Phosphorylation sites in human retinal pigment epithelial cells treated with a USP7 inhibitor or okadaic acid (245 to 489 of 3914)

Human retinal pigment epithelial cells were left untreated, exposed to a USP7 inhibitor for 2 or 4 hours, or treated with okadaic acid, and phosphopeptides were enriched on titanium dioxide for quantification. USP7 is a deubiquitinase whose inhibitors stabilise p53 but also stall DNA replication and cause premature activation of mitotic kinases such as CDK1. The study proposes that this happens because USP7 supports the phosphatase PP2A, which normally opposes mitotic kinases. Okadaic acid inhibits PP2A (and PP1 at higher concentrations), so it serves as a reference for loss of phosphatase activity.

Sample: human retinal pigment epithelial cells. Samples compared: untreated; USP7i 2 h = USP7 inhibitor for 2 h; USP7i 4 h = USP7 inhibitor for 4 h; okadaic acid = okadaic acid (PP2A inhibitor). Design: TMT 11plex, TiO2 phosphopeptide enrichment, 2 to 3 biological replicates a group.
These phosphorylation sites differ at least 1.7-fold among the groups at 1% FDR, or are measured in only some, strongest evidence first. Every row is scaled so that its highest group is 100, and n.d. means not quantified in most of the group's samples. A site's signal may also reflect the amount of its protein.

Gene	Residue	Accession	Description	untreated	USP7i 2 h	USP7i 4 h	okadaic acid
PDAP1	S176	Q13442	28 kDa heat- and acid-stable phosphoprotein	21	27	40	100
MAP1B	S1891	P46821	Microtubule-associated protein 1B	22	18	20	100
CEP170	S1212	Q5SW79	Centrosomal protein of 170 kDa	15	31	39	100
RGPD5/RGPD8/RANBP2/…	S918	Q99666	RANBP2-like and GRIP domain-containing protein 5/6	16	22	31	100
MYLK	S287	Q15746	Myosin light chain kinase, smooth muscle	17	22	22	100
MAP1A	S1626	P78559	Microtubule-associated protein 1A	24	19	20	100
WASHC2A/WASHC2C	S704	Q641Q2	WASH complex subunit 2A	100	82	64	19
AHNAK	S5464	Q09666	Neuroblast differentiation-associated protein AHNAK	15	21	22	100
AHNAK2	S1858	Q8IVF2	Protein AHNAK2	25	21	24	100
LMO7	S280	Q8WWI1	LIM domain only protein 7	16	37	100	84
NUMA1	S2026	Q14980	Nuclear mitotic apparatus protein 1	13	30	29	100
AK5	S181	Q9Y6K8	Adenylate kinase isoenzyme 5	19	44	43	100
ARHGAP22	S686	Q7Z5H3	Rho GTPase-activating protein 22	12	29	40	100
BTF3	S201	P20290	Transcription factor BTF3	17	24	28	100
AHNAK	S4993	Q09666	Neuroblast differentiation-associated protein AHNAK	18	24	29	100
CSNK1E	S405 and/or S408	P49674	Casein kinase I isoform epsilon	13	19	25	100
TUBA1B/TUBA1A	S439	P68363	Tubulin alpha-1B chain	18	59	100	21
KRT8	S477	P05787	Keratin, type II cytoskeletal 8	20	20	21	100
MED14	S986	O60244	Mediator of RNA polymerase II transcription subunit 14	100	41	28	14
CTTN	S282	Q14247	Src substrate cortactin	19	20	23	100
PTPN23	S484	Q9H3S7	Tyrosine-protein phosphatase non-receptor type 23	18	18	18	100
VIM/DES/PRPH	S409	P08670	Vimentin	9	9	8	100
PSMA1	S110	P25786	Proteasome subunit alpha type-1	16	51	100	61
FEN1	S351	P39748	Flap endonuclease 1	18	23	34	100
Q6ZSR9	S285	Q6ZSR9	Uncharacterized protein FLJ45252	19	25	34	100
CDC42EP4	S105	Q9H3Q1	Cdc42 effector protein 4	16	19	23	100
ATXN2	S508	Q99700	Ataxin-2	18	25	38	100
OCIAD1	S213	Q9NX40	OCIA domain-containing protein 1	12	14	17	100
PRRC2A	S1778	P48634	Protein PRRC2A	19	17	16	100
SMARCA4	S1382	P51532	SWI/SNF-related matrix-associated actin-dependent regulator of chromatin subfamily A member 4	100	22	23	52
MLPH	S226	Q9BV36	Melanophilin	26	24	22	100
SNAP29	S204	O95721	Synaptosomal-associated protein 29	22	20	18	100
RASA3	S90	Q14644	Ras GTPase-activating protein 3	16	73	100	26
NARS1	S88	O43776	Asparagine--tRNA ligase, cytoplasmic	17	20	21	100
AUP1	S385	Q9Y679	Lipid droplet-regulating VLDL assembly factor AUP1	19	23	30	100
ATXN2	S624	Q99700	Ataxin-2	20	24	27	100
EIF4G1	S1092	Q04637	Eukaryotic translation initiation factor 4 gamma 1	17	22	30	100
CDC5L	S358	Q99459	Cell division cycle 5-like protein	19	21	25	100
MICAL2	S696	O94851	[F-actin]-monooxygenase MICAL2	28	23	22	100
IRF2BP2	S243	Q7Z5L9	Interferon regulatory factor 2-binding protein 2	16	23	25	100
CTNNA1	S851	P35221	Catenin alpha-1	20	19	18	100
AHNAK	S1123	Q09666	Neuroblast differentiation-associated protein AHNAK	18	14	16	100
LUZP1	S1042	Q86V48	Leucine zipper protein 1	23	20	21	100
RPA1	S384	P27694	Replication protein A 70 kDa DNA-binding subunit	32	21	16	100
RANBP2	S2263	P49792	E3 SUMO-protein ligase RanBP2	100	14	24	73
THRAP3	S444	Q9Y2W1	Thyroid hormone receptor-associated protein 3	21	24	29	100
PRKRA	S167	O75569	Interferon-inducible double-stranded RNA-dependent protein kinase activator A	16	27	35	100
RADX	S39	Q6NSI4	RPA-related protein RADX	16	31	26	100
MACF1	S1378	Q9UPN3	Microtubule-actin cross-linking factor 1, isoforms 1/2/3/4/5	20	21	26	100
RSF1	S397	Q96T23	Remodeling and spacing factor 1	100	22	19	28
ACACA	S29	Q13085	Acetyl-CoA carboxylase 1	100	92	79	20
FOS	S261	P01100	Protein c-Fos	16	14	15	100
WDHD1	S1058	O75717	WD repeat and HMG-box DNA-binding protein 1	22	25	26	100
PARP4	S1722	Q9UKK3	Protein mono-ADP-ribosyltransferase PARP4	15	16	18	100
CALD1	S677	Q05682	Caldesmon	15	19	15	100
MAP7D1	S452	Q3KQU3	MAP7 domain-containing protein 1	26	23	33	100
DSP	S2608	P15924	Desmoplakin	83	98	100	18
SRSF11	S456	Q05519	Serine/arginine-rich splicing factor 11	100	31	19	82
FRYL	S1941	O94915	Protein furry homolog-like	18	16	19	100
DBNL	S272	Q9UJU6	Drebrin-like protein	19	29	36	100
ANKLE2	S792	Q86XL3	Ankyrin repeat and LEM domain-containing protein 2	13	17	9	100
RBM12	S525	Q9NTZ6	RNA-binding protein 12	16	19	19	100
STK4/STK3	T177	Q13043	Serine/threonine-protein kinase 4	21	29	31	100
ADRM1	S405	Q16186	Proteasomal ubiquitin receptor ADRM1	17	16	19	100
MAP1B	S1242	P46821	Microtubule-associated protein 1B	15	18	19	100
DCTN4	S196	Q9UJW0	Dynactin subunit 4	13	17	19	100
HSP90AB1	S718	P08238	Heat shock protein HSP 90-beta	21	23	22	100
SPART	S102	Q8N0X7	Spartin	17	22	28	100
CEP170	S1273	Q5SW79	Centrosomal protein of 170 kDa	17	26	35	100
LMO7	S895	Q8WWI1	LIM domain only protein 7	17	33	27	100
NUP88	S221	Q99567	Nuclear pore complex protein Nup88	18	16	18	100
RRBP1	T1046	Q9P2E9	Ribosome-binding protein 1	100	34	41	15
AHNAK	S4960	Q09666	Neuroblast differentiation-associated protein AHNAK	22	25	27	100
CHEK1	S286	O14757	Serine/threonine-protein kinase Chk1	18	17	18	100
BICD2	S102	Q8TD16	Protein bicaudal D homolog 2	24	21	19	100
YTHDF2	S5	Q9Y5A9	YTH domain-containing family protein 2	15	18	25	100
NUMA1	S1853	Q14980	Nuclear mitotic apparatus protein 1	32	22	22	100
CCNB2	T8	O95067	G2/mitotic-specific cyclin-B2	20	28	48	100
RELCH	S180	Q9P260	RAB11-binding protein RELCH	71	88	100	22
TANK	S208	Q92844	TRAF family member-associated NF-kappa-B activator	21	25	28	100
CCNB2	S11	O95067	G2/mitotic-specific cyclin-B2	18	25	46	100
H1-4	S27	P10412	Histone H1.4	18	25	26	100
SNW1	S518	Q13573	SNW domain-containing protein 1	16	25	23	100
ANKRD17	S156	O75179	Ankyrin repeat domain-containing protein 17	100	20	21	33
CEP170	T734	Q5SW79	Centrosomal protein of 170 kDa	20	14	18	100
BCL2L13	S420	Q9BXK5	Bcl-2-like protein 13	28	24	25	100
GOLGA4	S92	Q13439	Golgin subfamily A member 4	17	31	53	100
ATG9A	S755	Q7Z3C6	Autophagy-related protein 9A	28	22	24	100
SFPQ	S496	P23246	Splicing factor, proline- and glutamine-rich	28	100	87	18
EPS15L1	S374	Q9UBC2	Epidermal growth factor receptor substrate 15-like 1	21	19	23	100
HNRNPM	S452	P52272	Heterogeneous nuclear ribonucleoprotein M	15	29	39	100
NDC80	S55	O14777	Kinetochore protein NDC80 homolog	16	51	98	100
SEC16A	S2037	O15027	Protein transport protein Sec16A	25	25	25	100
TRIO	T2443	O75962	Triple functional domain protein	19	31	31	100
DST	S2551	Q03001	Dystonin	100	22	19	35
TUBA1B/TUBA1A/TUBA1C	T80	P68363	Tubulin alpha-1B chain	20	45	100	21
RTF1	Y703	Q92541	RNA polymerase-associated protein RTF1 homolog	20	28	27	100
CLASP1	S795	Q7Z460	CLIP-associating protein 1	17	18	14	100
NPM1	S260	P06748	Nucleophosmin	17	29	35	100
TMPO	S442	P42166	Lamina-associated polypeptide 2, isoform alpha	28	17	19	100
EIF2A	S526	Q9BY44	Eukaryotic translation initiation factor 2A	22	26	34	100
PPP1R13L	S183	Q8WUF5	RelA-associated inhibitor	21	59	76	100
TMPO	S433	P42166	Lamina-associated polypeptide 2, isoform alpha	23	20	22	100
RAI14	S318	Q9P0K7	Ankycorbin	22	23	35	100
EIF3A	S584	Q14152	Eukaryotic translation initiation factor 3 subunit A	26	17	18	100
GOLGB1	S653	Q14789	Golgin subfamily B member 1	18	21	19	100
CEP170	S739	Q5SW79	Centrosomal protein of 170 kDa	18	18	20	100
SPAG9	S203	O60271	C-Jun-amino-terminal kinase-interacting protein 4	20	22	22	100
CTTN	S156	Q14247	Src substrate cortactin	18	20	19	100
PDCL3	S43	Q9H2J4	Phosducin-like protein 3	22	21	20	100
TOMM22	S15	Q9NS69	Mitochondrial import receptor subunit TOM22 homolog	18	87	100	52
UBAP2L	S356	Q14157	Ubiquitin-associated protein 2-like	25	18	25	100
VIM	S49	P08670	Vimentin	22	31	29	100
HADH	S13	Q16836	Hydroxyacyl-coenzyme A dehydrogenase, mitochondrial	19	47	100	25
AHNAK	T590	Q09666	Neuroblast differentiation-associated protein AHNAK	21	18	22	100
VIM	T33	P08670	Vimentin	19	27	37	100
PALLD	S1352	Q8WX93	Palladin	18	22	43	100
NUFIP2	S616	Q7Z417	FMR1-interacting protein NUFIP2	15	18	20	100
EIF4B	S219	P23588	Eukaryotic translation initiation factor 4B	23	24	21	100
OCRL	S709	Q01968	Inositol polyphosphate 5-phosphatase OCRL	17	21	17	100
NHSL1	S1417	Q5SYE7	NHS-like protein 1	19	38	23	100
MTX3	S249	Q5HYI7	Metaxin-3	21	22	21	100
NASP	S189	P49321	Nuclear autoantigenic sperm protein	26	20	19	100
ZW10	T438	O43264	Centromere/kinetochore protein zw10 homolog	23	73	100	28
AHNAK	S5261	Q09666	Neuroblast differentiation-associated protein AHNAK	26	28	28	100
VIM	T20	P08670	Vimentin	25	29	37	100
ITPRID2	S316	P28290	Protein ITPRID2	23	77	100	64
CALD1	S643	Q05682	Caldesmon	15	21	48	100
ZCCHC2	S572	Q9C0B9	Zinc finger CCHC domain-containing protein 2	17	21	41	100
MAP1B	T1898	P46821	Microtubule-associated protein 1B	23	26	23	100
ACIN1	S210	Q9UKV3	Apoptotic chromatin condensation inducer in the nucleus	30	26	23	100
AHNAK2	S820	Q8IVF2	Protein AHNAK2	22	21	22	100
CLASP1	S594	Q7Z460	CLIP-associating protein 1	20	28	30	100
MAP1B	S1772	P46821	Microtubule-associated protein 1B	25	24	22	100
CENPF	S2922	P49454	Centromere protein F	32	28	25	100
ITPRID2	S318	P28290	Protein ITPRID2	23	75	100	60
RTN4	S111	Q9NQC3	Reticulon-4	24	68	99	100
NSD2	S56	O96028	Histone-lysine N-methyltransferase NSD2	100	19	20	37
EIF2S2	T111	P20042	Eukaryotic translation initiation factor 2 subunit 2	25	68	73	100
BCAR1	S687	P56945	Breast cancer anti-estrogen resistance protein 1	17	36	56	100
CHEK1	S280	O14757	Serine/threonine-protein kinase Chk1	24	22	22	100
DBNL	S274	Q9UJU6	Drebrin-like protein	23	29	41	100
DDX20	S268	Q9UHI6	Probable ATP-dependent RNA helicase DDX20	18	57	100	35
SPEN	S1425	Q96T58	Msx2-interacting protein	100	24	23	34
LMO7	S1187	Q8WWI1	LIM domain only protein 7	20	13	20	100
CTNND1	S4	O60716	Catenin delta-1	24	25	40	100
LARP1	T376	Q6PKG0	La-related protein 1	20	44	33	100
SAFB2/SAFB	S287	Q14151	Scaffold attachment factor B2	30	25	23	100
ZFP36	S186	P26651	mRNA decay activator protein ZFP36	23	24	24	100
EIF4G1	S1238	Q04637	Eukaryotic translation initiation factor 4 gamma 1	41	77	100	22
AHNAK	S572	Q09666	Neuroblast differentiation-associated protein AHNAK	33	20	24	100
GATAD2B	S338	Q8WXI9	Transcriptional repressor p66-beta	19	80	100	73
MRE11	S619	P49959	Double-strand break repair protein MRE11	23	22	16	100
ACACA	S80	Q13085	Acetyl-CoA carboxylase 1	74	21	22	100
SYNRG	S557	Q9UMZ2	Synergin gamma	34	20	29	100
VPS13A	T1392 and/or T1393 and/or S1397	Q96RL7	Intermembrane lipid transfer protein VPS13A	28	100	80	21
AHNAK	T5009	Q09666	Neuroblast differentiation-associated protein AHNAK	17	18	23	100
RAPH1	S571	Q70E73	Ras-associated and pleckstrin homology domains-containing protein 1	10	22	21	100
PTDSS1	S11	P48651	Phosphatidylserine synthase 1	25	97	100	80
DNM2	S644	P50570	Dynamin-2	24	23	20	100
VIM	S278	P08670	Vimentin	23	27	22	100
TUBB	T285	P07437	Tubulin beta chain	13	58	100	27
RHEB	S130	Q15382	GTP-binding protein Rheb	21	56	100	56
HSPB1	S15	P04792	Heat shock protein beta-1	23	61	79	100
EIF6	S243	P56537	Eukaryotic translation initiation factor 6	17	15	14	100
TAGLN	S166	Q01995	Transgelin	19	24	31	100
TNS3	S418	Q68CZ2	Tensin-3	23	33	39	100
SEC23IP	S737	Q9Y6Y8	SEC23-interacting protein	26	24	24	100
SNAP23	S34	O00161	Synaptosomal-associated protein 23	17	23	29	100
MAP1B	S1899	P46821	Microtubule-associated protein 1B	24	27	23	100
SLC4A7/SLC4A10	S233	Q9Y6M7	Sodium bicarbonate cotransporter 3	100	21	25	84
PPP2CA/PPP2CB	S212	P67775	Serine/threonine-protein phosphatase 2A catalytic subunit alpha isoform	23	50	100	23
SLC19A1	S499	P41440	Reduced folate transporter	27	67	100	25
PALM2AKAP2	S632	Q9Y2D5	PALM2-AKAP2 fusion protein	20	27	28	100
LDHB	S320	P07195	L-lactate dehydrogenase B chain	19	44	100	22
CTTN	S298	Q14247	Src substrate cortactin	21	28	38	100
DTNBP1	S11	Q96EV8	Dysbindin	14	24	28	100
KRT8/KRT7	S400	P05787	Keratin, type II cytoskeletal 8	12	12	11	100
STMN1/STMN2	S46	P16949	Stathmin	20	26	28	100
INF2	S129	Q27J81	Inverted formin-2	19	51	100	21
TRIP12	S997	Q14669	E3 ubiquitin-protein ligase TRIP12	28	23	23	100
PPP1R18	S368	Q6NYC8	Phostensin	28	94	100	58
GAPDH	S266	P04406	Glyceraldehyde-3-phosphate dehydrogenase	23	72	100	25
HDLBP	S1252	Q00341	Vigilin	21	20	21	100
PRKAA1	S486	Q13131	5'-AMP-activated protein kinase catalytic subunit alpha-1	26	33	43	100
SEPTIN9	S85	Q9UHD8	Septin-9	37	19	20	100
EIF3A	S1028	Q14152	Eukaryotic translation initiation factor 3 subunit A	22	24	27	100
KIF20B	S206	Q96Q89	Kinesin-like protein KIF20B	20	55	100	46
RNF114	S129	Q9Y508	E3 ubiquitin-protein ligase RNF114	26	22	22	100
FKBP15	S1114	Q5T1M5	FK506-binding protein 15	67	100	82	24
HECTD1	S1571	Q9ULT8	E3 ubiquitin-protein ligase HECTD1	21	36	45	100
LMO7	T990	Q8WWI1	LIM domain only protein 7	70	97	100	22
PSMD11	S14	O00231	26S proteasome non-ATPase regulatory subunit 11	25	39	44	100
ANKLE2	S647	Q86XL3	Ankyrin repeat and LEM domain-containing protein 2	19	20	25	100
SRRM1	S10	Q8IYB3	Serine/arginine repetitive matrix protein 1	20	22	39	100
PSD3	S750	Q9NYI0	PH and SEC7 domain-containing protein 3	31	26	27	100
MAP1B	S1922	P46821	Microtubule-associated protein 1B	20	23	22	100
AHNAK	S4908	Q09666	Neuroblast differentiation-associated protein AHNAK	23	24	32	100
TNKS1BP1	S244	Q9C0C2	182 kDa tankyrase-1-binding protein	16	18	16	100
MTA1	S558	Q13330	Metastasis-associated protein MTA1	14	17	12	100
YTHDF1	S182	Q9BYJ9	YTH domain-containing family protein 1	24	26	28	100
TP53BP1	S771	Q12888	TP53-binding protein 1	40	18	22	100
DCUN1D5	S41	Q9BTE7	DCN1-like protein 5	26	34	39	100
KAT7	S57	O95251	Histone acetyltransferase KAT7	100	45	43	24
SRXN1	T8	Q9BYN0	Sulfiredoxin-1	19	22	28	100
SPAG9	T217	O60271	C-Jun-amino-terminal kinase-interacting protein 4	27	100	80	94
SSRP1	S657	Q08945	FACT complex subunit SSRP1	26	95	100	89
RPS6	S244	P62753	Small ribosomal subunit protein eS6	100	46	23	53
DBNL	S283	Q9UJU6	Drebrin-like protein	20	37	42	100
NPM1	S139	P06748	Nucleophosmin	100	35	37	15
UBE3C	S3	Q15386	Ubiquitin-protein ligase E3C	15	17	27	100
PCNP	S77	Q8WW12	PEST proteolytic signal-containing nuclear protein	20	22	30	100
ARHGAP18	S610	Q8N392	Rho GTPase-activating protein 18	14	19	23	100
AHNAK	S5400	Q09666	Neuroblast differentiation-associated protein AHNAK	19	25	35	100
SDCBP	S6	O00560	Syntenin-1	24	21	21	100
EHMT2	S246	Q96KQ7	Histone-lysine N-methyltransferase EHMT2	32	26	24	100
KHSRP	S193	Q92945	Far upstream element-binding protein 2	17	47	43	100
VIM	S22	P08670	Vimentin	27	30	33	100
AHNAK	S4995	Q09666	Neuroblast differentiation-associated protein AHNAK	24	45	84	100
STRN	S301	O43815	Striatin	23	25	29	100
LMNB1	S404 and/or S406	P20700	Lamin-B1	31	21	19	100
EIF4B	S359	P23588	Eukaryotic translation initiation factor 4B	21	29	38	100
SEC16A	S2081	O15027	Protein transport protein Sec16A	23	30	37	100
CTDSPL2	S9	Q05D32	CTD small phosphatase-like protein 2	20	32	27	100
RAB32	S152	Q13637	Ras-related protein Rab-32	20	22	23	100
FLNC	S2181	Q14315	Filamin-C	23	34	33	100
PDZD8	S496	Q8NEN9	PDZ domain-containing protein 8	21	26	35	100
WASHC2A/WASHC2C	S1328	Q641Q2	WASH complex subunit 2A	31	21	27	100
TASOR	S673	Q9UK61	Protein TASOR	32	23	23	100
EIF3A	S882	Q14152	Eukaryotic translation initiation factor 3 subunit A	28	25	25	100
ACBD3	S316	Q9H3P7	Golgi resident protein GCP60	25	22	23	100
AHNAK	T545	Q09666	Neuroblast differentiation-associated protein AHNAK	43	22	21	100
SF3B2	S346	Q13435	Splicing factor 3B subunit 2	28	38	40	100
ATXN2L	S335	Q8WWM7	Ataxin-2-like protein	24	44	58	100
IFI16	T448	Q16666	Gamma-interferon-inducible protein 16	20	19	28	100
AHNAK2	S4168	Q8IVF2	Protein AHNAK2	27	22	23	100
TAGLN	S16	Q01995	Transgelin	17	24	42	100
NCBP3	S298	Q53F19	Nuclear cap-binding protein subunit 3	19	18	26	100
BZW1	S210	Q7L1Q6	eIF5-mimic protein 2	17	68	100	16
USP5	S783	P45974	Ubiquitin carboxyl-terminal hydrolase 5	23	23	22	100
SYNPO	S839	Q8N3V7	Synaptopodin	24	22	26	100
PPP1R13L	S187	Q8WUF5	RelA-associated inhibitor	24	58	74	100
ARHGEF40	T1517	Q8TER5	Rho guanine nucleotide exchange factor 40	25	66	100	78
LMNA	S404	P02545	Prelamin-A/C	37	30	27	100
AHNAK	T4564	Q09666	Neuroblast differentiation-associated protein AHNAK	24	22	22	100